# Liver lipids over 24 hours after lung LPS or vehicle in pregnant mice (negative-ion mode)

Pregnant mice at gestational day 17 received 1 µg bacterial lipopolysaccharide (LPS) or vehicle into the trachea in the morning, and maternal livers were taken 2, 5, 12 and 24 hours later. LPS activates TLR4-driven innate immunity, producing lung inflammation with systemic effects on the liver. Lipids were measured by reversed-phase ion-mobility time-of-flight mass spectrometry in negative-ion mode.

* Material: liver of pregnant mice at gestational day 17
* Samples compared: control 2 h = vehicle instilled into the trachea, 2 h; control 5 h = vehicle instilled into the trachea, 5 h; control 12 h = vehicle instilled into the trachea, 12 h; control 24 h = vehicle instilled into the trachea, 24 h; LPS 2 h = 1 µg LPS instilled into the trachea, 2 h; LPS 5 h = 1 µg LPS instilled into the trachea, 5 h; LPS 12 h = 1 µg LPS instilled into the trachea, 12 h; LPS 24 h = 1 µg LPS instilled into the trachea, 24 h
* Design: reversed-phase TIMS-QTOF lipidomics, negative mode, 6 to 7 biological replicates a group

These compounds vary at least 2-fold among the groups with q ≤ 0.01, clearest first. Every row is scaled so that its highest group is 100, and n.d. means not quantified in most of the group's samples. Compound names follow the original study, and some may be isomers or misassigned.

| name | control 2 h | control 5 h | control 12 h | control 24 h | LPS 2 h | LPS 5 h | LPS 12 h | LPS 24 h |
| --- | --- | --- | --- | --- | --- | --- | --- | --- |
| Cer 18:1;O2/26:5 | 100 | 78 | 25 | 77 | 98 | 53 | 32 | 35 |
| PG 44:12 | 40 | 36 | 12 | 47 | 47 | 74 | 100 | 37 |
| PE 16:0_18:0 | 48 | 46 | 100 | 54 | 47 | 28 | 39 | 56 |
| NAPE 22:6_14:0 | 37 | 66 | 71 | 36 | 31 | 33 | 100 | 54 |
| PE 16:0_18:1 | 41 | 38 | 100 | 42 | 39 | 33 | 73 | 51 |
| NAPE 22:6_18:3 | 60 | 66 | 28 | 75 | 72 | 100 | 65 | 78 |
| PC 18:2_18:2 | 73 | 60 | 34 | 80 | 82 | 95 | 54 | 100 |
| Cholic acid | 48 | 30 | 9 | 100 | 44 | 36 | 8 | 70 |
| PE 17:0_18:1 | 39 | 45 | 100 | 43 | 49 | 35 | 68 | 55 |
| PC 18:2_18:3 | 64 | 60 | 30 | 85 | 81 | 86 | 60 | 100 |
| Cer 44:1;O2 | 54 | 62 | 100 | 65 | 59 | 31 | 54 | 84 |
| Maltotetraose | 23 | 14 | 11 | 100 | 34 | 25 | 7 | 43 |
| PI 16:0_20:5 | 43 | 39 | 100 | 52 | 54 | 34 | 31 | 48 |
| PE 18:0_20:2 | 57 | 56 | 100 | 66 | 62 | 42 | 71 | 100 |
| Cer 42:0;O3 | 63 | 59 | 100 | 66 | 54 | 35 | 58 | 69 |
| 11,12-EET | 36 | 38 | 19 | 100 | 52 | 43 | 25 | 11 |
| PC 20:4_22:6 | 61 | 66 | 42 | 70 | 78 | 100 | 68 | 65 |
| PG 44:10 | 92 | 79 | 55 | 67 | 100 | 55 | 61 | 30 |
| Cer 20:0;O2/22:5 | 100 | 81 | 32 | 85 | 78 | 80 | 79 | 79 |
| PE 16:0_20:5;O | 51 | 55 | 78 | 61 | 46 | 40 | 60 | 100 |
| FA 20:3 | 75 | 82 | 65 | 71 | 100 | 69 | 45 | 40 |
| PG O-34:2 | 73 | 69 | 64 | 65 | 100 | 66 | 32 | 42 |
| PE 16:0_18:4 | 52 | 60 | 100 | 47 | 54 | 45 | 62 | 42 |
| Cer 21:0;O2/19:1 | 55 | 64 | 100 | 52 | 45 | 31 | 76 | 54 |
| Cer 20:0;O2/24:5 | 100 | 79 | 43 | 89 | 88 | 59 | 57 | 72 |
| PC 16:0_18:3;O | 55 | 51 | 97 | 54 | 73 | 36 | 100 | 43 |
| Cer 20:0;O2/20:0;O | 62 | 62 | 100 | 66 | 53 | 36 | 56 | 63 |
| LPC 18:3 | 100 | 73 | 85 | 66 | 97 | 83 | 62 | 39 |
| PG 16:1_18:3 | 81 | 44 | 32 | 62 | 80 | 100 | 58 | 89 |
| FA 24:6 | 84 | 71 | 41 | 78 | 100 | 94 | 55 | 47 |
| Cer 22:0;O2/19:0;O | 63 | 61 | 100 | 71 | 53 | 33 | 65 | 74 |
| Maltotriose | 35 | 30 | 24 | 100 | 48 | 35 | 14 | 54 |
| PC 15:0_18:3 | 79 | 81 | 100 | 68 | 82 | 65 | 57 | 42 |
| PE 16:1_20:4 | 76 | 75 | 48 | 73 | 92 | 100 | 55 | 57 |
| PS 37:4 | 60 | 70 | 100 | 61 | 64 | 47 | 91 | 74 |
| LPC 22:5 | 94 | 69 | 71 | 67 | 100 | 53 | 52 | 45 |
| Cer 22:0;O2/19:0 | 67 | 62 | 100 | 60 | 56 | 44 | 73 | 73 |
| Cer 40:0;O2 | 59 | 59 | 100 | 54 | 61 | 41 | 75 | 64 |
| Cer 42:2;O3 | 84 | 53 | 47 | 92 | 100 | 86 | 46 | 81 |
| Cer 44:2;O2 | 62 | 60 | 100 | 73 | 78 | 36 | 57 | 78 |
| PC 18:2_22:6 | 75 | 70 | 47 | 74 | 75 | 100 | 90 | 66 |
| PC 20:5_22:6 | 55 | 51 | 34 | 63 | 76 | 100 | 48 | 56 |
| Hexadecanedioic acid | 46 | 37 | 37 | 51 | 100 | 59 | 36 | 36 |
| PC 20:4_22:5 | 77 | 79 | 50 | 80 | 98 | 100 | 73 | 54 |
| PG 18:2/18:2 | 58 | 44 | 58 | 53 | 68 | 61 | 42 | 100 |
| PC 36:5 | 59 | 62 | 100 | 62 | 63 | 48 | 54 | 49 |
| PG 16:3_22:6 | 72 | 61 | 36 | 45 | 61 | 59 | 100 | 36 |
| PC 18:1_18:2 | 79 | 68 | 44 | 78 | 82 | 100 | 74 | 86 |
| LNAPE 22:5/N-18:1 | 89 | 72 | 46 | 81 | 85 | 100 | 81 | 73 |
| PG 20:4_22:5 | 93 | 100 | 85 | 58 | 94 | 51 | 76 | 42 |
| LPE 22:5 | 100 | 70 | 67 | 63 | 94 | 56 | 47 | 52 |
| LNAPE 20:4/N-18:2 | 58 | 53 | 45 | 61 | 50 | 67 | 100 | 92 |
| PG O-38:4 | 80 | 80 | 56 | 69 | 100 | 92 | 50 | 46 |
| PG 18:1_18:2 | 62 | 46 | 62 | 59 | 66 | 60 | 53 | 100 |
| PG 18:2_18:3 | 54 | 43 | 40 | 64 | 77 | 81 | 44 | 100 |
| PC 22:6_22:6 | 60 | 61 | 47 | 72 | 70 | 100 | 87 | 80 |
| PC O-28:2_18:2 | 60 | 54 | 100 | 54 | 51 | 44 | 59 | 82 |
| PG 18:4_22:6 | 92 | 68 | 83 | 58 | 84 | 82 | 100 | 45 |
| PC 18:5_26:6 | 71 | 71 | 49 | 81 | 80 | 88 | 100 | 78 |
| Reichstein's substance S | 54 | 63 | 40 | 63 | 100 | 95 | 55 | 46 |
| PG 44:11 | 97 | 85 | 47 | 68 | 92 | 74 | 100 | 50 |
| 12-Oxopimara-9(11),15-dien-18-oic acid | 74 | 80 | 67 | 48 | 78 | 100 | 75 | 49 |
| PS 20:0_18:2 | 46 | 44 | 57 | 57 | 54 | 56 | 53 | 100 |
| PG 16:0_18:3 | 84 | 67 | 100 | 87 | 97 | 55 | 47 | 58 |
| PG 20:4_22:6 | 69 | 77 | 45 | 63 | 82 | 72 | 100 | 49 |
| PI 16:0_22:6 | 64 | 60 | 100 | 70 | 71 | 47 | 60 | 96 |

Several ceramides, including Cer 44:1;O2, Cer 42:0;O3 and Cer 20:0;O2/20:0;O, along with PE species such as PE 16:0_18:0 and PE 16:0_18:1, peak in the 12 h control livers. Cholic acid is highest in the 24 h controls and lowest at 12 h. The 12 h point falls at night, so time-of-day and feeding changes in the controls need to be separated from the treatment effect by comparing groups at the same time.